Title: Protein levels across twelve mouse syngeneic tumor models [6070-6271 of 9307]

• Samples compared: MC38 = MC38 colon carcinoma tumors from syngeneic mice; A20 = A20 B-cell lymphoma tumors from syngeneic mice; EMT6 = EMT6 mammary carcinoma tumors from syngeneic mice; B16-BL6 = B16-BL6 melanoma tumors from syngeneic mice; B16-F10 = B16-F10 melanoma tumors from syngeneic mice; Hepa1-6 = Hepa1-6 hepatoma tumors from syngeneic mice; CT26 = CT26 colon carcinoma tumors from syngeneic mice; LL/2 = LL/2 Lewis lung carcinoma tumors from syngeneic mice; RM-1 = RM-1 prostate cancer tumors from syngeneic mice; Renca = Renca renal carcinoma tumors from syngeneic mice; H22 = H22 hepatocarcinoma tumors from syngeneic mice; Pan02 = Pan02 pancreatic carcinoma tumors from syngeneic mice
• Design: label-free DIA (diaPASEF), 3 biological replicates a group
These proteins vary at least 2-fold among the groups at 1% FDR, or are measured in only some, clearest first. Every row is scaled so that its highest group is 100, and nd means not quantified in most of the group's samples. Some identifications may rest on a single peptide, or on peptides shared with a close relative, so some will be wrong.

symbol,protein,MC38,A20,EMT6,B16-BL6,B16-F10,Hepa1-6,CT26,LL/2,RM-1,Renca,H22,Pan02
Mctp2,Multiple C2 and transmembrane domain-containing protein 2,nd,100,5,nd,nd,29,14,nd,nd,12,13,8
Ndufs3,"NADH dehydrogenase [ubiquinone] iron-sulfur protein 3, mitochondrial",50,48,37,60,100,35,63,42,40,68,32,40
Ssbp1,"Single-stranded DNA-binding protein, mitochondrial",55,91,64,91,100,51,86,59,35,82,93,35
Phip,PH-interacting protein,45,100,67,39,49,39,65,81,76,39,43,46
Mrpl40,Large ribosomal subunit protein mL40,90,95,37,79,100,55,66,64,70,80,53,44
Nmnat1,Nicotinamide/nicotinic acid mononucleotide adenylyltransferase 1,48,73,40,64,50,33,38,37,56,100,86,45
Psen1,Presenilin-1,40,46,62,57,100,24,49,48,57,36,53,56
Cyth1,Cytohesin-1,37,50,49,42,37,100,43,46,54,48,64,66
Ap4b1,AP-4 complex subunit beta-1,69,70,67,46,43,62,53,40,70,100,53,52
Emc8,ER membrane protein complex subunit 8,61,61,46,68,100,35,68,56,47,49,44,45
Nsl1,Kinetochore-associated protein NSL1 homolog,54,100,43,46,47,39,91,83,55,64,58,29
Mrps27,Small ribosomal subunit protein mS27,72,84,40,75,100,71,81,68,74,80,53,41
Vsnl1/Hpcal4,Visinin-like protein 1,10,nd,34,nd,25,10,28,24,28,49,41,100
Ptpn22,Tyrosine-protein phosphatase non-receptor type 22,7,nd,33,nd,nd,32,100,nd,21,33,12,18
Keap1,Kelch-like ECH-associated protein 1,64,41,95,52,60,78,74,100,63,56,73,84
Ccn4,CCN family member 4,92,34,74,19,18,28,26,19,21,16,68,100
Rchy1,RING finger and CHY zinc finger domain-containing protein 1,57,29,100,66,50,57,88,70,93,61,80,90
Abitram,Protein Abitram,57,100,55,43,55,58,49,84,98,56,31,59
Mutyh,Adenine DNA glycosylase,97,100,nd,21,nd,39,59,30,61,nd,33,8
Atg9b,Autophagy-related protein 9B,100,nd,15,nd,nd,25,56,24,nd,nd,nd,5
Crppa,D-ribitol-5-phosphate cytidylyltransferase,41,19,41,58,100,13,28,16,61,28,82,33
Tysnd1,Peroxisomal leader peptide-processing protease,47,37,30,54,100,27,35,45,32,37,27,29
Ctnnbip1,Beta-catenin-interacting protein 1,41,nd,63,21,28,67,33,20,24,62,39,100
Irak2,Interleukin-1 receptor-associated kinase-like 2,55,39,35,28,nd,66,38,66,37,100,13,46
Rpap1,RNA polymerase II-associated protein 1,56,100,43,56,53,37,39,57,55,50,56,41
Ccdc186,Coiled-coil domain-containing protein 186,41,39,100,77,62,94,61,48,58,51,67,66
Rab5b,Ras-related protein Rab-5B,61,39,63,78,63,100,74,68,41,72,53,58
Mrps22,Small ribosomal subunit protein mS22,74,80,36,77,100,65,81,64,71,81,54,39
Pkig,cAMP-dependent protein kinase inhibitor gamma,27,98,47,42,22,25,19,76,95,22,54,100
Ccnl1,Cyclin-L1,43,71,64,53,64,60,84,76,100,37,55,48
Bcl2l13,Bcl-2-like protein 13,49,67,40,100,96,79,43,40,51,55,54,41
Tmem38b,Trimeric intracellular cation channel type B,47,100,49,45,41,26,24,23,20,40,86,96
Ogt,UDP-N-acetylglucosamine--peptide N-acetylglucosaminyltransferase 110 kDa subunit,74,85,81,63,63,100,40,57,64,52,66,70
Tmem129,E3 ubiquitin-protein ligase TM129,76,36,58,77,100,43,67,66,41,50,32,48
Rpn1,Dolichyl-diphosphooligosaccharide--protein glycosyltransferase subunit 1,50,46,59,83,100,33,54,48,43,58,35,52
Mrps15,Small ribosomal subunit protein uS15m,83,94,37,83,100,63,76,72,90,93,54,43
Dyrk1a,Dual specificity tyrosine-phosphorylation-regulated kinase 1A,56,100,61,97,91,60,64,70,41,66,51,68
Ube2j2,Ubiquitin-conjugating enzyme E2 J2,76,91,74,86,100,48,83,32,84,75,53,63
Ift80,Intraflagellar transport protein 80 homolog,71,44,59,61,49,25,50,63,60,100,43,89
Mtrr,Methionine synthase reductase,52,91,83,47,38,36,79,68,57,67,100,42
Cfl1,Cofilin-1,68,60,100,59,34,85,53,87,75,63,62,100
Cpeb2,Cytoplasmic polyadenylation element-binding protein 2,69,60,25,20,30,100,54,22,nd,65,13,82
Rhbdd2,Rhomboid domain-containing protein 2,25,26,48,63,78,27,100,36,60,69,27,38
Ube2r2,Ubiquitin-conjugating enzyme E2 R2,68,37,54,42,35,70,47,55,59,44,100,58
Gab2,GRB2-associated-binding protein 2,88,20,64,72,72,79,70,50,72,100,79,70
Chtf18,Chromosome transmission fidelity protein 18 homolog,71,91,44,60,61,41,74,80,63,53,100,36
Snrnp200,U5 small nuclear ribonucleoprotein 200 kDa helicase,55,100,48,51,73,51,60,60,75,40,54,48
Mrps10,Small ribosomal subunit protein uS10m,78,93,40,77,100,81,84,68,70,91,72,43
Tmem59,Transmembrane protein 59,57,35,47,58,76,67,40,57,100,31,36,85
Nme1,Nucleoside diphosphate kinase A,48,89,54,93,56,100,48,42,60,36,56,52
Emc3,ER membrane protein complex subunit 3,54,42,33,56,100,26,49,36,40,36,35,34
Ccnl2,Cyclin-L2,48,100,36,35,37,52,34,55,55,50,46,33
Zbtb45,Zinc finger and BTB domain-containing protein 45,57,73,37,76,100,80,57,28,45,63,25,82
Bzw2,eIF5-mimic protein 1,43,52,77,41,31,53,44,100,77,35,60,62
Arl8a,ADP-ribosylation factor-like protein 8A,46,46,49,100,88,42,52,50,39,96,38,53
Pum1,Pumilio homolog 1,78,93,60,60,62,69,64,65,100,39,52,60
Neto1,Neuropilin and tolloid-like protein 1,100,25,56,35,56,68,63,76,72,44,30,55
Tpp2,Tripeptidyl-peptidase 2,53,59,53,37,33,53,44,48,38,48,100,43
Wasf2,Actin-binding protein WASF2,60,76,72,62,38,78,100,56,73,56,50,97
Rpl37a,Large ribosomal subunit protein eL43,90,62,76,32,27,76,76,75,100,74,53,64
Srsf1,Serine/arginine-rich splicing factor 1,78,100,48,70,96,43,63,76,73,38,40,59
St14,Suppressor of tumorigenicity 14 protein homolog,37,100,36,12,19,21,34,31,46,47,29,33
Itgb3,Integrin beta-3,21,24,61,37,100,29,47,21,91,53,30,40
Cpsf3,Cleavage and polyadenylation specificity factor subunit 3,74,100,55,55,69,44,76,66,87,64,49,63
Emc2,ER membrane protein complex subunit 2,63,50,36,55,100,29,55,46,48,40,39,36
Cdkn2c,Cyclin-dependent kinase 4 inhibitor C,40,49,91,90,41,35,72,84,21,83,28,100
Atxn2,Ataxin-2,45,37,65,100,75,66,61,34,80,71,73,52
Fnip1,Folliculin-interacting protein 1,29,19,30,100,48,26,32,41,40,56,48,39
Ppp3cb,Serine/threonine-protein phosphatase 2B catalytic subunit beta isoform,81,77,79,66,39,77,97,76,81,67,76,100
Acta2,"Actin, aortic smooth muscle",37,41,100,33,38,48,41,36,41,35,59,65
Sf3b3,Splicing factor 3B subunit 3,70,100,59,54,79,52,60,67,78,42,63,54
Napepld,N-acyl-phosphatidylethanolamine-hydrolyzing phospholipase D,29,25,18,17,17,40,17,19,nd,100,22,11
Dnajc24,DnaJ homolog subfamily C member 24,68,51,49,57,33,70,70,49,100,52,38,67
Rnf26,E3 ubiquitin-protein ligase RNF26,34,35,31,49,100,25,43,88,41,30,31,44
Vta1,Vacuolar protein sorting-associated protein VTA1 homolog,84,55,100,94,87,74,81,54,77,98,45,55
Fam174a,Membrane protein FAM174A,50,48,38,29,46,62,39,51,11,83,47,100
Acadsb,"Short/branched chain specific acyl-CoA dehydrogenase, mitochondrial",91,42,96,100,97,76,87,66,89,94,34,96
Bacc1,BPTF-associated chromatin complex component 1,63,100,39,40,36,58,40,71,46,36,51,55
Zcchc9,Zinc finger CCHC domain-containing protein 9,97,100,34,44,64,68,44,69,99,30,75,33
Blzf1,Golgin-45,28,34,55,63,100,45,49,49,51,58,35,48
Nus1,Dehydrodolichyl diphosphate synthase complex subunit Nus1,35,37,43,72,100,32,24,34,37,45,30,35
Acly,ATP-citrate synthase,83,88,64,91,84,100,42,56,48,54,78,59
Ptk2,Focal adhesion kinase 1,47,44,80,75,46,71,77,59,100,62,91,90
Riok3,Serine/threonine-protein kinase RIO3,68,100,89,42,50,69,90,57,100,100,72,66
Ndufaf5,"Arginine-hydroxylase NDUFAF5, mitochondrial",51,51,37,100,85,63,91,41,48,90,64,43
Tomm6,Mitochondrial import receptor subunit TOM6 homolog,63,100,45,55,100,31,64,28,35,57,51,37
Ipo4,Importin-4,58,100,62,38,41,55,79,50,91,45,72,69
Nipsnap3b,Protein NipSnap homolog 3B,100,66,41,34,45,60,71,44,42,60,67,45
Ndufa12,NADH dehydrogenase [ubiquinone] 1 alpha subcomplex subunit 12,49,49,42,67,100,35,68,44,44,76,27,45
Pxylp1,2-phosphoxylose phosphatase 1,nd,nd,100,67,57,23,nd,18,19,29,20,43
Cdc40,Pre-mRNA-processing factor 17,50,84,56,63,100,48,53,65,94,39,49,40
Megf8,Multiple epidermal growth factor-like domains protein 8,26,15,26,53,100,12,28,25,23,18,18,37
Rap2c,Ras-related protein Rap-2c,79,68,59,50,61,39,77,100,73,36,64,64
Mmut,"Methylmalonyl-CoA mutase, mitochondrial",69,67,43,96,89,57,77,82,92,100,49,51
Dctn2,Dynactin subunit 2,55,41,100,65,47,90,73,61,45,79,85,94
Gosr2,Golgi SNAP receptor complex member 2,57,58,46,54,100,29,36,40,53,47,30,54
Mtnd5,NADH-ubiquinone oxidoreductase chain 5,44,53,43,54,100,22,61,44,36,85,34,47
Mxi1,Max-interacting protein 1,55,44,80,82,100,26,35,46,53,24,33,45
Lmf2,Lipase maturation factor 2,36,66,68,76,55,31,100,59,71,65,39,71
Nomo1,BOS complex subunit NOMO1,54,35,45,80,100,34,55,48,46,54,46,36
Ubn2,Ubinuclein-2,33,76,39,65,100,53,38,52,43,31,41,39
Gabarapl1,Gamma-aminobutyric acid receptor-associated protein-like 1,45,34,35,66,36,85,47,21,32,100,67,40
Rtf1,RNA polymerase-associated protein RTF1 homolog,49,95,54,43,40,66,53,59,94,70,100,44
Fhip1b,FHF complex subunit HOOK-interacting protein 1B,41,27,40,32,36,100,40,41,46,42,38,40
Braf,Serine/threonine-protein kinase B-raf,50,60,63,100,71,45,35,53,44,63,83,46
Rpusd1,RNA pseudouridylate synthase domain-containing protein 1,99,100,42,33,12,42,71,61,37,53,72,57
Wipi2,WD repeat domain phosphoinositide-interacting protein 2,41,80,86,46,45,86,94,59,100,90,79,60
Nup50,Nuclear pore complex protein Nup50,43,77,51,98,100,39,54,52,97,87,53,43
Inpp4b,"Type II inositol 3,4-bisphosphate 4-phosphatase",44,100,31,73,71,82,39,34,32,26,49,78
Nsmce2,E3 SUMO-protein ligase NSE2,51,100,36,48,45,47,74,63,60,46,86,47
Wwc1,Protein KIBRA,nd,nd,nd,36,24,61,nd,11,5,100,nd,28
Akirin2,Akirin-2,100,64,44,45,59,38,44,53,53,34,51,29
Mrps30,Large ribosomal subunit protein mL65,69,100,36,81,99,67,62,74,75,56,59,40
Trim2,Tripartite motif-containing protein 2,38,19,46,49,55,68,56,81,36,43,22,100
Hycc2,Hyccin 2,53,67,nd,80,100,45,32,26,nd,55,26,27
Ccr2,C-C chemokine receptor type 2,40,40,78,19,16,25,43,57,34,62,100,41
Clec2f,C-type lectin domain family 2 member F,nd,nd,7,nd,nd,100,nd,nd,nd,nd,11,nd
Cnot2,CCR4-NOT transcription complex subunit 2,39,66,58,49,47,100,57,36,64,65,75,43
Klf3,Krueppel-like factor 3,25,nd,34,27,23,100,66,20,37,21,58,25
F8,Coagulation factor VIII,19,nd,30,nd,100,nd,51,nd,24,62,nd,21
Ppp1r21,Protein phosphatase 1 regulatory subunit 21,83,44,67,45,44,72,67,87,66,79,63,100
Hbb-b2,Hemoglobin subunit beta-2,21,100,91,19,37,21,64,29,27,65,97,29
Crcp,DNA-directed RNA polymerase III subunit RPC9,59,57,39,58,43,100,43,23,61,37,56,46
Thoc3,THO complex subunit 3,62,100,49,60,79,41,64,73,73,40,40,54
Hdlbp,Vigilin,61,36,75,53,46,69,53,61,69,62,62,100
Nek9,Serine/threonine-protein kinase Nek9,50,46,63,44,61,50,44,45,69,85,43,100
Mtfr2,Mitochondrial fission regulator 2,60,93,32,65,100,22,52,55,37,39,70,18
Tlr8,Toll-like receptor 8,100,33,57,nd,23,34,52,76,19,40,38,90
Faf2,FAS-associated factor 2,46,100,96,48,89,54,78,76,80,41,41,57
Aldh16a1,Aldehyde dehydrogenase family 16 member A1,61,95,80,52,37,59,73,51,47,78,100,68
Blmh,Bleomycin hydrolase,100,86,63,59,46,81,47,55,99,40,48,92
Dync1li1,Cytoplasmic dynein 1 light intermediate chain 1,83,39,90,100,95,75,84,78,56,78,92,73
Trim33,E3 ubiquitin-protein ligase TRIM33,40,54,72,46,41,86,52,43,100,40,48,47
Slc25a51,Mitochondrial nicotinamide adenine dinucleotide transporter SLC25A51,66,50,38,70,100,71,48,92,54,50,35,65
Polr1d,DNA-directed RNA polymerases I and III subunit RPAC2,55,100,42,38,55,61,50,64,67,49,91,31
Zc3h13,Zinc finger CCCH domain-containing protein 13,47,73,41,56,100,44,53,54,92,45,75,42
Cwf19l2,CWF19-like protein 2,62,100,40,44,68,44,50,66,70,34,46,38
Eif4a3,Eukaryotic initiation factor 4A-III,65,100,46,50,76,51,53,75,75,41,59,50
Fam83d,Protein FAM83D,36,28,35,48,34,40,63,33,35,38,100,28
Pde3b,"cGMP-inhibited 3',5'-cyclic phosphodiesterase 3B",51,40,87,58,18,35,69,100,77,47,30,98
Eaf1,ELL-associated factor 1,51,86,66,46,46,63,61,71,98,72,100,35
Slc27a4,Long-chain fatty acid transport protein 4,74,41,83,64,98,60,82,95,40,88,58,100
Fdx2,"Ferredoxin-2, mitochondrial",75,29,43,42,65,44,100,41,57,66,54,77
Tmem9b,Transmembrane protein 9B,46,36,43,83,100,29,48,46,35,59,30,41
Fcn1,Ficolin-1,23,26,92,51,36,38,65,67,47,50,100,42
Sec63,Translocation protein SEC63 homolog,60,46,50,75,100,34,52,50,74,65,37,44
Rhof,Rho-related GTP-binding protein RhoF,27,100,28,nd,14,23,24,14,22,nd,29,15
Dynll2,"Dynein light chain 2, cytoplasmic",20,31,20,29,13,32,20,20,20,100,57,46
Gxylt1,Glucoside xylosyltransferase 1,81,59,50,90,100,40,52,52,55,54,36,66
Supt6h,Transcription elongation factor SPT6,55,100,40,50,48,59,57,55,72,48,58,48
Slc49a3,Solute carrier family 49 member A3,20,37,48,nd,nd,29,nd,49,13,100,37,50
Nt5dc1,5'-nucleotidase domain-containing protein 1,96,76,56,68,35,100,45,79,54,88,68,35
Usp19,Ubiquitin carboxyl-terminal hydrolase 19,65,71,65,79,100,72,62,88,82,42,82,71
Cdc73,Parafibromin,46,100,34,46,42,65,45,61,62,38,53,43
Simc1,SUMO-interacting motif-containing protein 1,43,91,46,25,89,100,57,64,52,nd,85,31
Degs1,Sphingolipid delta(4)-desaturase DES1,72,33,62,78,72,31,83,100,71,93,42,31
Pold3,DNA polymerase delta subunit 3,77,57,38,64,65,92,54,49,93,69,100,37
Sympk,Symplekin,52,100,52,56,72,43,73,53,89,59,52,56
Sde2,Splicing regulator SDE2,49,62,45,52,40,100,72,74,84,46,88,36
Nectin1,Nectin-1,62,27,84,13,17,22,67,76,55,72,21,100
Ndufa9,"NADH dehydrogenase [ubiquinone] 1 alpha subcomplex subunit 9, mitochondrial",48,46,34,60,100,33,56,41,38,67,29,40
Bltp3b,Bridge-like lipid transfer protein family member 3B,70,40,100,57,48,44,86,51,95,57,48,66
Arsk,Arylsulfatase K,82,23,56,63,100,58,52,48,35,33,33,92
Gfm2,"Ribosome-releasing factor 2, mitochondrial",88,100,42,60,81,85,44,48,59,83,76,43
Rnf2,E3 ubiquitin-protein ligase RING2,39,50,51,86,100,75,61,64,84,47,47,66
Cnot6l,CCR4-NOT transcription complex subunit 6-like,71,100,58,42,40,97,64,50,66,68,70,57
Pdhx,"Pyruvate dehydrogenase protein X component, mitochondrial",49,39,41,77,100,52,57,38,48,63,44,36
Cd86,T-lymphocyte activation antigen CD86,44,100,51,20,18,27,40,78,34,40,58,78
Glo1,Lactoylglutathione lyase,49,46,100,51,34,51,75,55,40,93,85,56
Adprm,Manganese-dependent ADP-ribose/CDP-alcohol diphosphatase,62,100,61,32,17,68,54,57,92,nd,57,77
Espn,Espin,17,nd,11,100,40,16,nd,nd,nd,nd,17,nd
Rwdd2b,RWD domain-containing protein 2B,76,93,34,37,36,100,29,30,49,59,57,37
Casc3,Protein CASC3,32,55,43,46,55,27,38,35,100,48,33,33
Mcm6,DNA replication licensing factor MCM6,76,75,44,78,61,50,87,62,51,100,95,40
Ttf2,Transcription termination factor 2,74,55,45,100,86,51,43,81,92,57,49,41
Abcf1,ATP-binding cassette sub-family F member 1,66,72,54,49,52,57,64,65,76,80,100,46
Dtx3,Probable E3 ubiquitin-protein ligase DTX3,44,23,44,52,64,92,35,36,49,42,20,100
Rexo4,RNA exonuclease 4,43,93,53,69,88,61,67,78,100,61,93,34
Uprt,Uracil phosphoribosyltransferase homolog,40,54,68,65,59,69,63,37,50,100,56,63
Bola3,BolA-like protein 3,30,43,38,98,100,45,77,55,51,74,45,38
Xpo5,Exportin-5,59,38,47,56,50,49,56,76,64,49,100,39
Gdap2,Ganglioside-induced differentiation-associated protein 2,61,54,46,93,100,56,51,54,39,86,54,57
Ddx41,Probable ATP-dependent RNA helicase DDX41,79,96,47,63,82,57,77,100,69,44,63,48
Usp34,Ubiquitin carboxyl-terminal hydrolase 34,54,67,56,62,56,69,40,93,100,48,51,57
Micall1,MICAL-like protein 1,34,30,100,53,57,49,49,37,51,89,57,69
Pigq,Phosphatidylinositol N-acetylglucosaminyltransferase subunit Q,67,52,43,96,100,32,77,80,63,67,48,48
Ca14,Carbonic anhydrase 14,nd,6,nd,33,100,nd,nd,nd,nd,nd,nd,nd
Gins1,DNA replication complex GINS protein PSF1,74,94,41,57,43,63,91,82,62,63,100,34
Gfer,FAD-linked sulfhydryl oxidase ALR,89,98,43,44,68,98,100,88,55,72,47,46
Atr,Serine/threonine-protein kinase ATR,78,87,52,48,73,42,51,100,56,40,67,46
Mief1,Mitochondrial dynamics protein MID51,45,60,47,52,75,38,54,100,84,69,77,49
Hnrnpa0,Heterogeneous nuclear ribonucleoprotein A0,42,85,56,45,76,62,51,71,100,40,49,45
Surf1,Surfeit locus protein 1,30,41,28,48,100,30,56,31,34,71,45,31
Selenok,Selenoprotein K,39,50,39,85,100,23,35,38,42,70,23,64
Mest,Mesoderm-specific transcript protein,23,11,36,39,100,32,21,51,27,17,12,17
Cyp2d11,Cytochrome P450 2D11,54,42,78,43,56,40,61,62,37,nd,6,100
Api5,Apoptosis inhibitor 5,52,100,54,40,36,66,63,68,79,57,61,52
Zpr1,Zinc finger protein ZPR1,72,100,69,47,38,60,74,61,69,69,92,69
Fam210a,Protein FAM210A,46,29,43,42,38,49,59,53,48,37,100,25
Uxs1,UDP-glucuronic acid decarboxylase 1,65,41,63,70,100,37,59,69,53,99,35,68
Slc25a44,Solute carrier family 25 member 44,37,40,48,56,94,28,46,77,66,100,51,54
Leng1,Leukocyte receptor cluster member 1 homolog,26,69,34,39,53,44,34,31,58,40,100,16